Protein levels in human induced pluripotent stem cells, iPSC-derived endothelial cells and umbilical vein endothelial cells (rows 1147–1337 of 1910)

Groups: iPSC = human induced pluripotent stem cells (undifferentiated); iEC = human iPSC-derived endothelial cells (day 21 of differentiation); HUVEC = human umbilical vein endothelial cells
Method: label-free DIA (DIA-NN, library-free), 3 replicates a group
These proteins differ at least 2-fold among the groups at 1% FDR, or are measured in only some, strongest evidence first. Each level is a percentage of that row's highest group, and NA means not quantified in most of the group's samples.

Probable ATP-dependent RNA helicase DDX52 (DDX52): iPSC = 100, iEC = 25, HUVEC = 24; Galectin-9 (LGALS9): iPSC = NA, iEC = 18, HUVEC = 100; High mobility group protein B3 (HMGB3): iPSC = 100, iEC = 29, HUVEC = 38; Selenoprotein H (SELENOH): iPSC = 100, iEC = 28, HUVEC = 21; VPS35 endosomal protein-sorting factor-like (VPS35L): iPSC = 25, iEC = 72, HUVEC = 100; Uracil-DNA glycosylase (UNG): iPSC = 100, iEC = 26, HUVEC = 17; RNA-binding protein 12B (RBM12B): iPSC = 100, iEC = 27, HUVEC = 22; Ras GTPase-activating-like protein IQGAP1 (IQGAP1): iPSC = 25, iEC = 68, HUVEC = 100; p21-activated protein kinase-interacting protein 1 (PAK1IP1): iPSC = 100, iEC = 23, HUVEC = 27; Histone deacetylase 1 (HDAC1): iPSC = 100, iEC = 38, HUVEC = 24; Plasma membrane calcium-transporting ATPase 1 (ATP2B1): iPSC = 100, iEC = 43, HUVEC = 20; Cytokine-like nuclear factor N-PAC (GLYR1): iPSC = 100, iEC = 25, HUVEC = 21; Zinc finger protein 195 (ZNF195): iPSC = 100, iEC = 19, HUVEC = NA; Stomatin (STOM): iPSC = 21, iEC = 39, HUVEC = 100; U1 small nuclear ribonucleoprotein 70 kDa (SNRNP70): iPSC = 100, iEC = 34, HUVEC = 25; Metastasis-associated protein MTA1 (MTA1): iPSC = 100, iEC = 25, HUVEC = 25; Reticulon-4 (RTN4): iPSC = 26, iEC = 65, HUVEC = 100; Mitochondrial chaperone BCS1 (BCS1L): iPSC = 27, iEC = 81, HUVEC = 100; Collagen alpha-1(VIII) chain (COL8A1): iPSC = NA, iEC = 100, HUVEC = 22; Nuclear receptor subfamily 2 group F member 6 (NR2F6): iPSC = 100, iEC = 31, HUVEC = 20; Polyadenylate-binding protein 2 (PABPN1): iPSC = 100, iEC = 26, HUVEC = 22; RNA-binding protein 14 (RBM14): iPSC = 100, iEC = 25, HUVEC = 25; Protein adenylyltransferase SelO, mitochondrial (SELENOO): iPSC = 19, iEC = 52, HUVEC = 100; 2-methoxy-6-polyprenyl-1,4-benzoquinol methylase, mitochondrial (COQ5): iPSC = 100, iEC = 21, HUVEC = 25; CD81 antigen (CD81): iPSC = 18, iEC = 48, HUVEC = 100; U3 small nucleolar RNA-interacting protein 2 (RRP9): iPSC = 100, iEC = 26, HUVEC = 24; Dynamin-binding protein (DNMBP): iPSC = 23, iEC = 73, HUVEC = 100.
Nucleolar protein 56 (NOP56): iPSC = 100, iEC = 28, HUVEC = 22; Coronin-1C (CORO1C): iPSC = 29, iEC = 100, HUVEC = 93; Ubiquitin domain-containing protein 1 (UBTD1): iPSC = 18, iEC = 59, HUVEC = 100; Probable ATP-dependent RNA helicase DDX27 (DDX27): iPSC = 100, iEC = 29, HUVEC = 20; Death domain-associated protein 6 (DAXX): iPSC = 100, iEC = 24, HUVEC = 20; Pumilio homolog 3 (PUM3): iPSC = 100, iEC = 27, HUVEC = 21; Huntingtin-interacting protein 1 (HIP1): iPSC = 100, iEC = 52, HUVEC = 20; Transformer-2 protein homolog beta (TRA2B): iPSC = 100, iEC = 32, HUVEC = 21; Heat shock-related 70 kDa protein 2 (HSPA2): iPSC = 100, iEC = 21, HUVEC = NA; Nuclear pore complex protein Nup205 (NUP205): iPSC = 100, iEC = 30, HUVEC = 23; Sorting nexin-12 (SNX12): iPSC = 19, iEC = 55, HUVEC = 100; Phosphatidylinositol-3,5-bisphosphate 3-phosphatase MTMR6 (MTMR6): iPSC = 22, iEC = 100, HUVEC = 84; Ras-related protein Rab-5B (RAB5B): iPSC = 27, iEC = 100, HUVEC = 98; Regulator of MON1-CCZ1 complex (RMC1): iPSC = 26, iEC = 82, HUVEC = 100; Actin-binding protein WASF2 (WASF2): iPSC = 22, iEC = 43, HUVEC = 100; Kinesin-like protein KIF13B (KIF13B): iPSC = 24, iEC = 37, HUVEC = 100; RNA-binding protein 47 (RBM47): iPSC = 100, iEC = 17, HUVEC = 20; Splicing factor 3A subunit 2 (SF3A2): iPSC = 100, iEC = 40, HUVEC = 21; Caveolae-associated protein 2 (CAVIN2): iPSC = NA, iEC = 17, HUVEC = 100; Tudor-interacting repair regulator protein (NUDT16L1): iPSC = 100, iEC = 37, HUVEC = 25; Fibronectin type-III domain-containing protein 3A (FNDC3A): iPSC = 23, iEC = 100, HUVEC = 53; Translation machinery-associated protein 16 (TMA16): iPSC = 100, iEC = 23, HUVEC = 27; Annexin A5 (ANXA5): iPSC = 19, iEC = 89, HUVEC = 100; Cyclin-Y (CCNY): iPSC = 19, iEC = 100, HUVEC = 73; ATP-dependent RNA helicase A (DHX9): iPSC = 100, iEC = 28, HUVEC = 25; 5'-nucleotidase domain-containing protein 1 (NT5DC1): iPSC = 100, iEC = 19, HUVEC = 18; Galactokinase (GALK1): iPSC = 18, iEC = 30, HUVEC = 100.
FK506-binding protein 15 (FKBP15): iPSC = 28, iEC = 89, HUVEC = 100; Leucine-rich repeat flightless-interacting protein 2 (LRRFIP2): iPSC = 23, iEC = 41, HUVEC = 100; Arylsulfatase A (ARSA): iPSC = 21, iEC = 100, HUVEC = 55; Vesicle transport protein GOT1B (GOLT1B): iPSC = 29, iEC = 100, HUVEC = 51; Plasma membrane calcium-transporting ATPase 4 (ATP2B4): iPSC = 25, iEC = 100, HUVEC = 81; CDKN2A-interacting protein (CDKN2AIP): iPSC = 100, iEC = 44, HUVEC = 23; Cleavage and polyadenylation specificity factor subunit 3 (CPSF3): iPSC = 100, iEC = 32, HUVEC = 26; CBP80/20-dependent translation initiation factor (CTIF): iPSC = 21, iEC = 100, HUVEC = 86; ABI gene family member 3 (ABI3): iPSC = NA, iEC = 17, HUVEC = 100; Anillin (ANLN): iPSC = 100, iEC = NA, HUVEC = 18; ADP-ribosylation factor 4 (ARF4): iPSC = 29, iEC = 100, HUVEC = 50; Paraspeckle component 1 (PSPC1): iPSC = 100, iEC = 29, HUVEC = 25; Prominin-1 (PROM1): iPSC = 100, iEC = 23, HUVEC = NA; Pescadillo homolog (PES1): iPSC = 100, iEC = 22, HUVEC = 22; Deoxynucleotidyltransferase terminal-interacting protein 2 (DNTTIP2): iPSC = 100, iEC = 23, HUVEC = 25; Nesprin-1 (SYNE1): iPSC = 19, iEC = 53, HUVEC = 100; Tumor protein p63-regulated gene 1-like protein (TPRG1L): iPSC = 27, iEC = 83, HUVEC = 100; Omega-amidase NIT2 (NIT2): iPSC = 22, iEC = 65, HUVEC = 100; Anoctamin-6 (ANO6): iPSC = 24, iEC = 65, HUVEC = 100; Lysine-specific demethylase 2A (KDM2A): iPSC = 100, iEC = 21, HUVEC = 32; Exosome RNA helicase MTR4 (MTREX): iPSC = 100, iEC = 30, HUVEC = 25; Serpin H1 (SERPINH1): iPSC = 28, iEC = 100, HUVEC = 39; Small nuclear ribonucleoprotein-associated proteins B and B' (SNRPB): iPSC = 100, iEC = 30, HUVEC = 25; Transmembrane protein 43 (TMEM43): iPSC = 26, iEC = 100, HUVEC = 81; Protein flightless-1 homolog (FLII): iPSC = 23, iEC = 48, HUVEC = 100; Dolichyl pyrophosphate Man9GlcNAc2 alpha-1,3-glucosyltransferase (ALG6): iPSC = 100, iEC = 29, HUVEC = 19; Leucine-rich repeat and WD repeat-containing protein 1 (LRWD1): iPSC = 100, iEC = 29, HUVEC = 23.
RNA-binding protein 15 (RBM15): iPSC = 100, iEC = 29, HUVEC = 22; Nuclear pore complex protein Nup98-Nup96 (NUP98): iPSC = 100, iEC = 35, HUVEC = 24; Metalloproteinase inhibitor 1 (TIMP1): iPSC = 20, iEC = 100, HUVEC = 43; Pleckstrin homology-like domain family B member 2 (PHLDB2): iPSC = 27, iEC = 100, HUVEC = 95; Putative small nuclear ribonucleoprotein G-like protein 15 (SNRPGP15): iPSC = 100, iEC = 37, HUVEC = 24; Kinetochore protein NDC80 homolog (NDC80): iPSC = 100, iEC = NA, HUVEC = 18; Caveolin-1 (CAV1): iPSC = NA, iEC = 35, HUVEC = 100; E3 ubiquitin-protein ligase Itchy homolog (ITCH): iPSC = 24, iEC = 100, HUVEC = 54; Protein LSM14 homolog B (LSM14B): iPSC = 100, iEC = 35, HUVEC = 26; Ena/VASP-like protein (EVL): iPSC = 94, iEC = 100, HUVEC = 26; Peroxidasin homolog (PXDN): iPSC = 25, iEC = 96, HUVEC = 100; Actin-binding LIM protein 1 (ABLIM1): iPSC = 20, iEC = 76, HUVEC = 100; Transcription initiation factor TFIID subunit 5 (TAF5): iPSC = 100, iEC = 28, HUVEC = 25; Kinesin-1 heavy chain (KIF5B): iPSC = 28, iEC = 98, HUVEC = 100; ATPase family AAA domain-containing protein 3B (ATAD3B): iPSC = 69, iEC = 100, HUVEC = 19; Bis(5'-adenosyl)-triphosphatase ENPP4 (ENPP4): iPSC = 100, iEC = 24, HUVEC = NA; Dehydrogenase/reductase SDR family member 1 (DHRS1): iPSC = 21, iEC = 100, HUVEC = 42; WD repeat-containing protein 3 (WDR3): iPSC = 100, iEC = 27, HUVEC = 25; Protein GREB1 (GREB1): iPSC = 20, iEC = 100, HUVEC = 46; Threonylcarbamoyladenosine tRNA methylthiotransferase (CDKAL1): iPSC = 100, iEC = 30, HUVEC = 19; Ribosomal RNA small subunit methyltransferase NEP1 (EMG1): iPSC = 100, iEC = 24, HUVEC = 25; Bifunctional methylenetetrahydrofolate dehydrogenase/cyclohydrolase, mitochondrial (MTHFD2): iPSC = 99, iEC = 100, HUVEC = 23; Intracellular hyaluronan-binding protein 4 (HABP4): iPSC = 19, iEC = 100, HUVEC = 82; AP-1 complex subunit sigma-1A (AP1S1): iPSC = 29, iEC = 100, HUVEC = 91; DNA-directed RNA polymerase II subunit RPB1 (POLR2A): iPSC = 100, iEC = 31, HUVEC = 25; Protein 4.1 (EPB41): iPSC = 100, iEC = 24, HUVEC = NA; Eukaryotic translation initiation factor 4H (EIF4H): iPSC = 21, iEC = 71, HUVEC = 100.
TBC1 domain family member 2B (TBC1D2B): iPSC = 23, iEC = 100, HUVEC = 67; Neurabin-2 (PPP1R9B): iPSC = 21, iEC = 100, HUVEC = 55; Mapk-regulated corepressor-interacting protein 1 (MCRIP1): iPSC = 22, iEC = 89, HUVEC = 100; Exosome complex component RRP42 (EXOSC7): iPSC = 100, iEC = 36, HUVEC = 21; Kinase D-interacting substrate of 220 kDa (KIDINS220): iPSC = 100, iEC = 46, HUVEC = 23; Trophoblast glycoprotein (TPBG): iPSC = 100, iEC = 95, HUVEC = 22; AT-rich interactive domain-containing protein 1B (ARID1B): iPSC = 100, iEC = 25, HUVEC = 27; Non-POU domain-containing octamer-binding protein (NONO): iPSC = 100, iEC = 31, HUVEC = 24; PAX3- and PAX7-binding protein 1 (PAXBP1): iPSC = 100, iEC = 29, HUVEC = 21; WAS protein family homolog 6 (WASH6P): iPSC = 26, iEC = 75, HUVEC = 100; DNA repair protein complementing XP-C cells (XPC): iPSC = 100, iEC = 30, HUVEC = 22; Exosome complex component 10 (EXOSC10): iPSC = 100, iEC = 32, HUVEC = 22; Rho guanine nucleotide exchange factor 1 (ARHGEF1): iPSC = 27, iEC = 77, HUVEC = 100; PHD finger protein 23 (PHF23): iPSC = 100, iEC = 31, HUVEC = 22; Adenylyl cyclase-associated protein 1 (CAP1): iPSC = 21, iEC = 100, HUVEC = 83; Histone deacetylase complex subunit SAP130 (SAP130): iPSC = 100, iEC = 21, HUVEC = NA; Nucleolar protein 58 (NOP58): iPSC = 100, iEC = 28, HUVEC = 22; NAD(P)H oxidoreductase RTN4IP1, mitochondrial (RTN4IP1): iPSC = 100, iEC = 20, HUVEC = 23; Probable ATP-dependent RNA helicase DHX40 (DHX40): iPSC = 100, iEC = 23, HUVEC = 39; Rho-associated protein kinase 2 (ROCK2): iPSC = 27, iEC = 57, HUVEC = 100; Nucleolar complex protein 4 homolog (NOC4L): iPSC = 100, iEC = 27, HUVEC = 24; Inositol-tetrakisphosphate 1-kinase (ITPK1): iPSC = 100, iEC = NA, HUVEC = 22; Switch-associated protein 70 (SWAP70): iPSC = 24, iEC = 24, HUVEC = 100; Glutamate dehydrogenase 1, mitochondrial (GLUD1): iPSC = 30, iEC = 82, HUVEC = 100; Serine/threonine-protein kinase 38 (STK38): iPSC = 23, iEC = 100, HUVEC = 86; Fructose-2,6-bisphosphatase TIGAR (TIGAR): iPSC = 20, iEC = 61, HUVEC = 100; Zinc finger protein 423 (ZNF423): iPSC = 100, iEC = 27, HUVEC = 20.
Protein disulfide-isomerase (P4HB): iPSC = 30, iEC = 100, HUVEC = 69; Nucleolar and coiled-body phosphoprotein 1 (NOLC1): iPSC = 100, iEC = 36, HUVEC = 26; WASH complex subunit 2A (WASHC2A): iPSC = 25, iEC = 66, HUVEC = 100; DNA-directed RNA polymerases I and III subunit RPAC2 (POLR1D): iPSC = 100, iEC = 31, HUVEC = 22; Protein AATF (AATF): iPSC = 100, iEC = 25, HUVEC = 26; Signal peptidase complex catalytic subunit SEC11C (SEC11C): iPSC = 24, iEC = 98, HUVEC = 100; Protein SON (SON): iPSC = 100, iEC = 30, HUVEC = 26; Citron Rho-interacting kinase (CIT): iPSC = 100, iEC = NA, HUVEC = 21; Exosome complex component CSL4 (EXOSC1): iPSC = 100, iEC = 30, HUVEC = 25; Regulation of nuclear pre-mRNA domain-containing protein 1A (RPRD1A): iPSC = 100, iEC = 29, HUVEC = 29; Vasodilator-stimulated phosphoprotein (VASP): iPSC = 29, iEC = 100, HUVEC = 76; Lambda-crystallin homolog (CRYL1): iPSC = NA, iEC = 26, HUVEC = 100; Inactive tyrosine-protein kinase PEAK1 (PEAK1): iPSC = 25, iEC = 93, HUVEC = 100; Cyclin-L2 (CCNL2): iPSC = 100, iEC = 34, HUVEC = 20; Protein transport protein Sec24C (SEC24C): iPSC = 28, iEC = 90, HUVEC = 100; cAMP-dependent protein kinase type II-beta regulatory subunit (PRKAR2B): iPSC = 34, iEC = 25, HUVEC = 100; Endoplasmic reticulum lectin 1 (ERLEC1): iPSC = 25, iEC = 100, HUVEC = 66; Microfibrillar-associated protein 1 (MFAP1): iPSC = 100, iEC = 39, HUVEC = 20; Formin-like protein 3 (FMNL3): iPSC = 25, iEC = 80, HUVEC = 100; Growth factor receptor-bound protein 10 (GRB10): iPSC = 22, iEC = 51, HUVEC = 100; Nuclear pore complex protein Nup155 (NUP155): iPSC = 100, iEC = 35, HUVEC = 24; WD repeat-containing protein 36 (WDR36): iPSC = 100, iEC = 28, HUVEC = 27; ARF GTPase-activating protein GIT1 (GIT1): iPSC = 28, iEC = 68, HUVEC = 100; Perilipin-3 (PLIN3): iPSC = 21, iEC = 100, HUVEC = 92; Zinc finger protein 638 (ZNF638): iPSC = 100, iEC = 26, HUVEC = 25; Histone deacetylase complex subunit SAP18 (SAP18): iPSC = 100, iEC = 31, HUVEC = 23; FERM, ARHGEF and pleckstrin domain-containing protein 1 (FARP1): iPSC = 51, iEC = 100, HUVEC = 25.
Laminin subunit beta-1 (LAMB1): iPSC = 24, iEC = 100, HUVEC = 53; Probable ATP-dependent RNA helicase DHX37 (DHX37): iPSC = 100, iEC = 23, HUVEC = 32; Rho guanine nucleotide exchange factor 16 (ARHGEF16): iPSC = 100, iEC = 21, HUVEC = NA; Rho guanine nucleotide exchange factor 12 (ARHGEF12): iPSC = 26, iEC = 97, HUVEC = 100; N-acetylglucosamine-6-sulfatase (GNS): iPSC = 23, iEC = 60, HUVEC = 100; Actin-related protein 2 (ACTR2): iPSC = 29, iEC = 100, HUVEC = 95; WD repeat-containing protein 89 (WDR89): iPSC = 100, iEC = 24, HUVEC = 24; Microsomal glutathione S-transferase 1 (MGST1): iPSC = 100, iEC = 27, HUVEC = 48; Interferon-stimulated 20 kDa exonuclease-like 2 (ISG20L2): iPSC = 100, iEC = 27, HUVEC = 22; Pinin (PNN): iPSC = 100, iEC = 33, HUVEC = 26; Exosome complex component RRP4 (EXOSC2): iPSC = 100, iEC = 36, HUVEC = 25; Squalene monooxygenase (SQLE): iPSC = 100, iEC = 72, HUVEC = 21; Polyribonucleotide 5'-hydroxyl-kinase Clp1 (CLP1): iPSC = 100, iEC = 22, HUVEC = 28; Sorting nexin-19 (SNX19): iPSC = 21, iEC = 61, HUVEC = 100; Necdin (NDN): iPSC = 22, iEC = 100, HUVEC = NA; Actin, gamma-enteric smooth muscle (ACTG2/ACTA1): iPSC = 23, iEC = 100, HUVEC = 44; Urokinase plasminogen activator surface receptor (PLAUR): iPSC = 23, iEC = 73, HUVEC = 100; Splicing factor, proline- and glutamine-rich (SFPQ): iPSC = 100, iEC = 33, HUVEC = 24; Protein angel homolog 2 (ANGEL2): iPSC = 100, iEC = 31, HUVEC = 22; Cytotoxic granule associated RNA binding protein TIA1 (TIA1): iPSC = 100, iEC = 42, HUVEC = 27; Zinc finger protein 131 (ZNF131): iPSC = 100, iEC = 20, HUVEC = NA; 3-ketoacyl-CoA thiolase, peroxisomal (ACAA1): iPSC = 28, iEC = 78, HUVEC = 100; U3 small nucleolar ribonucleoprotein protein IMP3 (IMP3): iPSC = 100, iEC = 35, HUVEC = 23; Heterogeneous nuclear ribonucleoprotein M (HNRNPM): iPSC = 100, iEC = 30, HUVEC = 25; Double-stranded RNA-specific adenosine deaminase (ADAR): iPSC = 100, iEC = 29, HUVEC = 28; DDB1- and CUL4-associated factor 1 (DCAF1): iPSC = 100, iEC = 24, HUVEC = 35; Annexin A11 (ANXA11): iPSC = 25, iEC = 78, HUVEC = 100.
Death-associated protein kinase 1 (DAPK1): iPSC = 100, iEC = 21, HUVEC = 82; FYVE, RhoGEF and PH domain-containing protein 4 (FGD4): iPSC = 100, iEC = 29, HUVEC = 71.